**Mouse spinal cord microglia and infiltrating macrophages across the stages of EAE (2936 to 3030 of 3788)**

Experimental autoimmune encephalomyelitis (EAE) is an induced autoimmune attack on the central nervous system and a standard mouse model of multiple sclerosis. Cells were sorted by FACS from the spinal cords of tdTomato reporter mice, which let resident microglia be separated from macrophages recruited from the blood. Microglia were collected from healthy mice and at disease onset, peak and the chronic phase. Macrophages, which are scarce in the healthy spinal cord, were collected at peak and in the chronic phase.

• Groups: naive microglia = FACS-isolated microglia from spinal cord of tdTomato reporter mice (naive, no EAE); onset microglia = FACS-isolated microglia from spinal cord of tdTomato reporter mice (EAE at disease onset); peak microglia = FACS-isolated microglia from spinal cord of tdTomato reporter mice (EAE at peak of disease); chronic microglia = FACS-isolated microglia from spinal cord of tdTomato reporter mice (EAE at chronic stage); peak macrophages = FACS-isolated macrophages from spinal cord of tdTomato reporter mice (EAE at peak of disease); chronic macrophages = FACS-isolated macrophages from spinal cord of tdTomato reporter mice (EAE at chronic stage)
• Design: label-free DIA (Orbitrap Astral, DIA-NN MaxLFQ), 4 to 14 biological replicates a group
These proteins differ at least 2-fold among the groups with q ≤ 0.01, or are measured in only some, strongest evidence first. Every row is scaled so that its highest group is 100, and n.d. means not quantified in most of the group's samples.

• Pycard – Apoptosis-associated speck-like protein containing a CARD [Q9EPB4]  naive microglia = 51, onset microglia = 66, peak microglia = 100, chronic microglia = 100, peak macrophages = 77, chronic macrophages = 46
• Tnfaip8 – Tumor necrosis factor alpha-induced protein 8 [Q921Z5]  naive microglia = 49, onset microglia = 64, peak microglia = 76, chronic microglia = 67, peak macrophages = 81, chronic macrophages = 100
• Edc3 – Enhancer of mRNA-decapping protein 3 [Q8K2D3]  naive microglia = 45, onset microglia = 47, peak microglia = 67, chronic microglia = 61, peak macrophages = 100, chronic macrophages = 62
• Klf13 – Krueppel-like factor 13 [Q9JJZ6]  naive microglia = 54, onset microglia = 57, peak microglia = 53, chronic microglia = 42, peak macrophages = 100, chronic macrophages = 66
• Pid1 – PTB-containing, cubilin and LRP1-interacting protein [Q3UBG2]  naive microglia = 37, onset microglia = 42, peak microglia = 50, chronic microglia = 40, peak macrophages = 100, chronic macrophages = 57
• Mthfs – 5-formyltetrahydrofolate cyclo-ligase [Q9D110]  naive microglia = 45, onset microglia = 52, peak microglia = 56, chronic microglia = 100, peak macrophages = 72, chronic macrophages = 58
• Dhcr24 – Delta(24)-sterol reductase [Q8VCH6]  naive microglia = 33, onset microglia = n.d., peak microglia = 28, chronic microglia = n.d., peak macrophages = 48, chronic macrophages = 100
• Atl1 – Atlastin-1 [Q8BH66]  naive microglia = 85, onset microglia = 72, peak microglia = 64, chronic microglia = 100, peak macrophages = 41, chronic macrophages = n.d.
• Znf598 – E3 ubiquitin-protein ligase ZNF598 [Q80YR4]  naive microglia = 49, onset microglia = 41, peak microglia = 66, chronic microglia = 53, peak macrophages = 100, chronic macrophages = 70
• Wbp4 – WW domain-binding protein 4 [Q61048]  naive microglia = 100, onset microglia = 86, peak microglia = 42, chronic microglia = 41, peak macrophages = 50, chronic macrophages = 49
• Gca – Grancalcin [Q8VC88]  naive microglia = 26, onset microglia = n.d., peak microglia = 34, chronic microglia = 100, peak macrophages = 89, chronic macrophages = n.d.
• Fen1 – Flap endonuclease 1 [P39749]  naive microglia = 45, onset microglia = 59, peak microglia = 100, chronic microglia = 72, peak macrophages = 94, chronic macrophages = 64
• B4galt5 – Beta-1,4-galactosyltransferase 5 [Q9JMK0]  naive microglia = 52, onset microglia = 42, peak microglia = 91, chronic microglia = 50, peak macrophages = 100, chronic macrophages = 59
• Coa3 – Cytochrome c oxidase assembly factor 3 homolog, mitochondrial [Q9D2R6]  naive microglia = 49, onset microglia = 43, peak microglia = 94, chronic microglia = 64, peak macrophages = 100, chronic macrophages = 44
• Arel1 – Apoptosis-resistant E3 ubiquitin protein ligase 1 [Q8CHG5]  naive microglia = 57, onset microglia = 48, peak microglia = 95, chronic microglia = 100, peak macrophages = 90, chronic macrophages = 73
• Bet1l – BET1-like protein [O35153]  naive microglia = 54, onset microglia = 39, peak microglia = 52, chronic microglia = 46, peak macrophages = 86, chronic macrophages = 100
• mt-Nd2 – NADH-ubiquinone oxidoreductase chain 2 [P03893]  naive microglia = 74, onset microglia = 100, peak microglia = 46, chronic microglia = 74, peak macrophages = 29, chronic macrophages = 70
• Zpr1 – Zinc finger protein ZPR1 [Q62384]  naive microglia = 55, onset microglia = 46, peak microglia = 93, chronic microglia = 90, peak macrophages = 100, chronic macrophages = 57
• Auh – Methylglutaconyl-CoA hydratase, mitochondrial [Q9JLZ3]  naive microglia = 100, onset microglia = 91, peak microglia = 61, chronic microglia = 50, peak macrophages = 50, chronic macrophages = 46
• Brk1 – Protein BRICK1 [Q91VR8]  naive microglia = 91, onset microglia = 78, peak microglia = 100, chronic microglia = 98, peak macrophages = 91, chronic macrophages = 46
• Sumo1 – Small ubiquitin-related modifier 1 [P63166]  naive microglia = 76, onset microglia = 100, peak microglia = 55, chronic microglia = 58, peak macrophages = 43, chronic macrophages = 60
• Atp6v0d2 – V-type proton ATPase subunit d 2 [Q80SY3]  naive microglia = n.d., onset microglia = n.d., peak microglia = n.d., chronic microglia = 31, peak macrophages = 100, chronic macrophages = 55
• Hdac4 – Histone deacetylase 4 [Q6NZM9]  naive microglia = 52, onset microglia = 46, peak microglia = 56, chronic microglia = 50, peak macrophages = 100, chronic macrophages = 69
• Ppil1 – Peptidyl-prolyl cis-trans isomerase-like 1 [Q9D0W5]  naive microglia = 66, onset microglia = 73, peak microglia = 73, chronic microglia = 81, peak macrophages = 100, chronic macrophages = 46
• Nes – Nestin [Q6P5H2]  naive microglia = 69, onset microglia = 39, peak microglia = 100, chronic microglia = 50, peak macrophages = n.d., chronic macrophages = n.d.
• Mafg – Transcription factor MafG [O54790]  naive microglia = 86, onset microglia = 100, peak microglia = 79, chronic microglia = 72, peak macrophages = 97, chronic macrophages = 46
• Uchl3 – Ubiquitin carboxyl-terminal hydrolase isozyme L3 [Q9JKB1]  naive microglia = 53, onset microglia = 49, peak microglia = 73, chronic microglia = 81, peak macrophages = 100, chronic macrophages = 41
• Ca13 – Carbonic anhydrase 13 [Q9D6N1]  naive microglia = n.d., onset microglia = n.d., peak microglia = 35, chronic microglia = 36, peak macrophages = 100, chronic macrophages = 56
• Bank1 – B-cell scaffold protein with ankyrin repeats [Q80VH0]  naive microglia = 100, onset microglia = 67, peak microglia = n.d., chronic microglia = 21, peak macrophages = n.d., chronic macrophages = n.d.
• Rnf40 – E3 ubiquitin-protein ligase BRE1B [Q3U319]  naive microglia = 81, onset microglia = 100, peak microglia = 62, chronic microglia = 47, peak macrophages = 61, chronic macrophages = 58
• Rsrc1 – Serine/Arginine-related protein 53 [Q9DBU6]  naive microglia = 89, onset microglia = 100, peak microglia = 49, chronic microglia = 57, peak macrophages = 59, chronic macrophages = 72
• Rpp14 – Ribonuclease P protein subunit p14 [Q9CQH8]  naive microglia = 95, onset microglia = 100, peak microglia = 67, chronic microglia = 97, peak macrophages = 43, chronic macrophages = 77
• Eif4e3 – Eukaryotic translation initiation factor 4E type 3 [Q9DBB5]  naive microglia = 30, onset microglia = 34, peak microglia = 36, chronic microglia = 48, peak macrophages = 100, chronic macrophages = 49
• Fdft1 – Squalene synthase [P53798]  naive microglia = 38, onset microglia = n.d., peak microglia = 60, chronic microglia = 49, peak macrophages = 100, chronic macrophages = 65
• Gatad2b – Transcriptional repressor p66-beta [Q8VHR5]  naive microglia = 97, onset microglia = 100, peak microglia = 66, chronic microglia = 61, peak macrophages = 77, chronic macrophages = 45
• Pdxk – Pyridoxal kinase [Q8K183]  naive microglia = 62, onset microglia = 46, peak microglia = 35, chronic microglia = 45, peak macrophages = 100, chronic macrophages = 69
• Nudt18 – 8-oxo-dGDP phosphatase NUDT18 [Q3U2V3]  naive microglia = 98, onset microglia = 100, peak microglia = 63, chronic microglia = 95, peak macrophages = 45, chronic macrophages = 71
• H2-Q7 – H-2 class I histocompatibility antigen, Q7 alpha chain [P14429]  naive microglia = 28, onset microglia = 29, peak microglia = 90, chronic microglia = 45, peak macrophages = 100, chronic macrophages = 55
• Cox20 – Cytochrome c oxidase assembly protein COX20, mitochondrial [Q9D7J4]  naive microglia = 72, onset microglia = 62, peak microglia = 100, chronic microglia = 85, peak macrophages = 51, chronic macrophages = 45
• Nufip2 – FMR1-interacting protein NUFIP2 [Q5F2E7]  naive microglia = 51, onset microglia = 45, peak microglia = 77, chronic microglia = 63, peak macrophages = 100, chronic macrophages = 63
• Kyat1 – Kynurenine--oxoglutarate transaminase 1 [Q8BTY1]  naive microglia = 62, onset microglia = 47, peak microglia = 57, chronic microglia = 100, peak macrophages = 55, chronic macrophages = 55
• Znf800 – Zinc finger protein 800 [Q0VEE6]  naive microglia = 69, onset microglia = 87, peak microglia = 45, chronic microglia = 51, peak macrophages = 100, chronic macrophages = 79
• Ube2z – Ubiquitin-conjugating enzyme E2 Z [Q3UE37]  naive microglia = 56, onset microglia = 48, peak microglia = 84, chronic microglia = 91, peak macrophages = 100, chronic macrophages = 56
• Ctso – Cathepsin O [Q8BM88]  naive microglia = 67, onset microglia = 75, peak microglia = 69, chronic microglia = 100, peak macrophages = 51, chronic macrophages = 49
• Abhd11 – sn-1-specific diacylglycerol lipase ABHD11 [Q8K4F5]  naive microglia = 50, onset microglia = 43, peak microglia = 74, chronic microglia = 69, peak macrophages = 100, chronic macrophages = 58
• Suds3 – Sin3 histone deacetylase corepressor complex component SDS3 [Q8BR65]  naive microglia = 86, onset microglia = 100, peak microglia = 52, chronic microglia = 58, peak macrophages = 47, chronic macrophages = 71
• Sgta – Small glutamine-rich tetratricopeptide repeat-containing protein alpha [Q8BJU0]  naive microglia = 44, onset microglia = 55, peak microglia = 70, chronic microglia = 67, peak macrophages = 100, chronic macrophages = 52
• Mthfd2 – Bifunctional methylenetetrahydrofolate dehydrogenase/cyclohydrolase, mitochondrial [P18155]  naive microglia = 51, onset microglia = 39, peak microglia = 100, chronic microglia = 48, peak macrophages = 91, chronic macrophages = 75
• Rsad2 – S-adenosylmethionine-dependent nucleotide dehydratase RSAD2 [Q8CBB9]  naive microglia = n.d., onset microglia = n.d., peak microglia = 72, chronic microglia = 32, peak macrophages = 100, chronic macrophages = 38
• Pld4 – 5'-3' exonuclease PLD4 [Q8BG07]  naive microglia = 84, onset microglia = 88, peak microglia = 82, chronic microglia = 100, peak macrophages = 44, chronic macrophages = 75
• Aurkb – Aurora kinase B [O70126]  naive microglia = n.d., onset microglia = n.d., peak microglia = 100, chronic microglia = n.d., peak macrophages = 24, chronic macrophages = 37
• St3gal2 – CMP-N-acetylneuraminate-beta-galactosamide-alpha-2,3-sialyltransferase 2 [Q11204]  naive microglia = 95, onset microglia = 100, peak microglia = 72, chronic microglia = 67, peak macrophages = 41, chronic macrophages = 50
• Cir1 – Corepressor interacting with RBPJ 1 [Q9DA19]  naive microglia = 79, onset microglia = 100, peak microglia = 48, chronic microglia = 57, peak macrophages = 60, chronic macrophages = 63
• Fbxl8 – F-box/LRR-repeat protein 8 [Q8CIG9]  naive microglia = 47, onset microglia = 58, peak microglia = 47, chronic microglia = 37, peak macrophages = 85, chronic macrophages = 100
• Cep170 – Centrosomal protein of 170 kDa [Q6A065]  naive microglia = 95, onset microglia = 85, peak microglia = 60, chronic microglia = 50, peak macrophages = 89, chronic macrophages = 100
• Adgrg1 – Adhesion G-protein coupled receptor G1 [Q8K209]  naive microglia = 88, onset microglia = 100, peak microglia = 42, chronic microglia = 40, peak macrophages = n.d., chronic macrophages = n.d.
• Fv1 – Friend virus susceptibility protein 1 [P70213]  naive microglia = n.d., onset microglia = n.d., peak microglia = 62, chronic microglia = 47, peak macrophages = 100, chronic macrophages = 88
• Xpc – DNA repair protein complementing XP-C cells homolog [P51612]  naive microglia = 82, onset microglia = 100, peak microglia = 46, chronic microglia = 69, peak macrophages = 70, chronic macrophages = 72
• Apba3 – Amyloid-beta A4 precursor protein-binding family A member 3 [O88888]  naive microglia = 51, onset microglia = 47, peak microglia = 58, chronic microglia = 61, peak macrophages = 100, chronic macrophages = 86
• Dync1li2 – Cytoplasmic dynein 1 light intermediate chain 2 [Q6PDL0]  naive microglia = 88, onset microglia = 87, peak microglia = 77, chronic microglia = 49, peak macrophages = 100, chronic macrophages = 85
• Acap1 – Arf-GAP with coiled-coil, ANK repeat and PH domain-containing protein 1 [Q8K2H4]  naive microglia = n.d., onset microglia = n.d., peak microglia = n.d., chronic microglia = n.d., peak macrophages = 56, chronic macrophages = 100
• Slc11a2 – Natural resistance-associated macrophage protein 2 [P49282]  naive microglia = 42, onset microglia = 56, peak microglia = 49, chronic microglia = 100, peak macrophages = 53, chronic macrophages = 78
• Chst14 – Carbohydrate sulfotransferase 14 [Q80V53]  naive microglia = 56, onset microglia = 54, peak microglia = 100, chronic microglia = 70, peak macrophages = 64, chronic macrophages = 46
• Pqbp1 – Polyglutamine-binding protein 1 [Q91VJ5]  naive microglia = 84, onset microglia = 100, peak microglia = 57, chronic microglia = 64, peak macrophages = 43, chronic macrophages = 44
• Galt – Galactose-1-phosphate uridylyltransferase [Q03249]  naive microglia = 35, onset microglia = 39, peak microglia = 38, chronic microglia = 64, peak macrophages = 100, chronic macrophages = 61
• Casp9 – Caspase-9 [Q8C3Q9]  naive microglia = 50, onset microglia = 43, peak microglia = 81, chronic microglia = 55, peak macrophages = 100, chronic macrophages = 86
• Zmym2 – Zinc finger MYM-type protein 2 [Q9CU65]  naive microglia = 90, onset microglia = 100, peak microglia = 48, chronic microglia = 54, peak macrophages = 63, chronic macrophages = 65
• Tmem35a – Novel acetylcholine receptor chaperone [Q9D328]  naive microglia = n.d., onset microglia = 100, peak microglia = 49, chronic microglia = 33, peak macrophages = 18, chronic macrophages = n.d.
• Arhgap24 – Rho GTPase-activating protein 24 [Q8C4V1]  naive microglia = 36, onset microglia = 36, peak microglia = 66, chronic microglia = 56, peak macrophages = 100, chronic macrophages = 68
• Slc17a5 – Sialin [Q8BN82]  naive microglia = 45, onset microglia = 40, peak microglia = 48, chronic microglia = 100, peak macrophages = 52, chronic macrophages = 59
• Amz2 – Archaemetzincin-2 [Q400C8]  naive microglia = 89, onset microglia = 100, peak microglia = 59, chronic microglia = 63, peak macrophages = 43, chronic macrophages = 56
• H1-1 – Histone H1.1 [P43275]  naive microglia = 62, onset microglia = 100, peak microglia = 42, chronic microglia = 55, peak macrophages = 53, chronic macrophages = 67
• Bola2 – BolA-like protein 2 [Q8BGS2]  naive microglia = 41, onset microglia = 40, peak microglia = 84, chronic microglia = 95, peak macrophages = 100, chronic macrophages = 53
• Slc25a18 – Mitochondrial glutamate carrier 2 [Q9DB41]  naive microglia = 93, onset microglia = 100, peak microglia = 79, chronic microglia = 93, peak macrophages = 35, chronic macrophages = 48
• Glrb – Glycine receptor subunit beta [P48168]  naive microglia = 73, onset microglia = 72, peak microglia = 100, chronic microglia = 67, peak macrophages = 28, chronic macrophages = n.d.
• C3ar1 – C3a anaphylatoxin chemotactic receptor [O09047]  naive microglia = 90, onset microglia = 80, peak microglia = 56, chronic microglia = 100, peak macrophages = 40, chronic macrophages = 69
• Rpl28 – Large ribosomal subunit protein eL28 [P41105]  naive microglia = 40, onset microglia = 42, peak microglia = 79, chronic microglia = 58, peak macrophages = 100, chronic macrophages = 35
• Tlr4 – Toll-like receptor 4 [Q9QUK6]  naive microglia = 63, onset microglia = 47, peak microglia = 85, chronic microglia = 57, peak macrophages = 100, chronic macrophages = 49
• Cox6b1 – Cytochrome c oxidase subunit 6B1 [P56391]  naive microglia = 58, onset microglia = 54, peak microglia = 83, chronic microglia = 100, peak macrophages = 83, chronic macrophages = 48
• Rhoh – Rho-related GTP-binding protein RhoH [Q9D3G9]  naive microglia = 100, onset microglia = 93, peak microglia = 57, chronic microglia = 69, peak macrophages = 40, chronic macrophages = 39
• Hal – Histidine ammonia-lyase [P35492]  naive microglia = 81, onset microglia = 100, peak microglia = 30, chronic microglia = 25, peak macrophages = 36, chronic macrophages = 50
• Entpd2 – Ectonucleoside triphosphate diphosphohydrolase 2 [O55026]  naive microglia = 85, onset microglia = 100, peak microglia = 56, chronic microglia = 79, peak macrophages = 29, chronic macrophages = 48
• Chmp2a – Charged multivesicular body protein 2a [Q9DB34]  naive microglia = 40, onset microglia = 47, peak microglia = 66, chronic microglia = 53, peak macrophages = 100, chronic macrophages = 58
• Wwp1 – NEDD4-like E3 ubiquitin-protein ligase WWP1 [Q8BZZ3]  naive microglia = 100, onset microglia = 35, peak microglia = 42, chronic microglia = 43, peak macrophages = 40, chronic macrophages = 61
• Fbxo28 – F-box only protein 28 [Q8BIG4]  naive microglia = 98, onset microglia = 100, peak microglia = 48, chronic microglia = 53, peak macrophages = 69, chronic macrophages = 59
• Prdm15 – PR domain zinc finger protein 15 [E9Q8T2]  naive microglia = 81, onset microglia = 100, peak microglia = 49, chronic microglia = 28, peak macrophages = 37, chronic macrophages = n.d.
• Ppm1k – Protein phosphatase Mn(2+)-dependent 1K [Q8BXN7]  naive microglia = 70, onset microglia = 100, peak microglia = 75, chronic microglia = 63, peak macrophages = 41, chronic macrophages = 98
• Rpia – Ribose-5-phosphate isomerase [P47968]  naive microglia = 100, onset microglia = 95, peak microglia = 79, chronic microglia = 43, peak macrophages = 76, chronic macrophages = 82
• Lsm4 – U6 snRNA-associated Sm-like protein LSm4 [Q9QXA5]  naive microglia = 79, onset microglia = 100, peak microglia = 83, chronic microglia = 97, peak macrophages = 68, chronic macrophages = 48
• Pomgnt2 – Protein O-linked-mannose beta-1,4-N-acetylglucosaminyltransferase 2 [Q8BW41]  naive microglia = 93, onset microglia = 100, peak microglia = 59, chronic microglia = 77, peak macrophages = 37, chronic macrophages = n.d.
• Sfxn2 – Sideroflexin-2 [Q925N2]  naive microglia = 78, onset microglia = 86, peak microglia = 62, chronic microglia = 79, peak macrophages = 48, chronic macrophages = 100
• Commd1 – COMM domain-containing protein 1 [Q8K4M5]  naive microglia = 72, onset microglia = 57, peak microglia = 90, chronic microglia = 100, peak macrophages = 68, chronic macrophages = 42
• Nol6 – Nucleolar protein 6 [Q8R5K4]  naive microglia = 74, onset microglia = 100, peak microglia = 74, chronic microglia = 64, peak macrophages = 41, chronic macrophages = 53
• Lonrf3 – LON peptidase N-terminal domain and RING finger protein 3 [Q9D4H7]  naive microglia = 77, onset microglia = 100, peak microglia = 24, chronic microglia = 31, peak macrophages = n.d., chronic macrophages = n.d.
• Slc43a2 – Large neutral amino acids transporter small subunit 4 [Q8CGA3]  naive microglia = 38, onset microglia = 33, peak microglia = 44, chronic microglia = 84, peak macrophages = 100, chronic macrophages = 77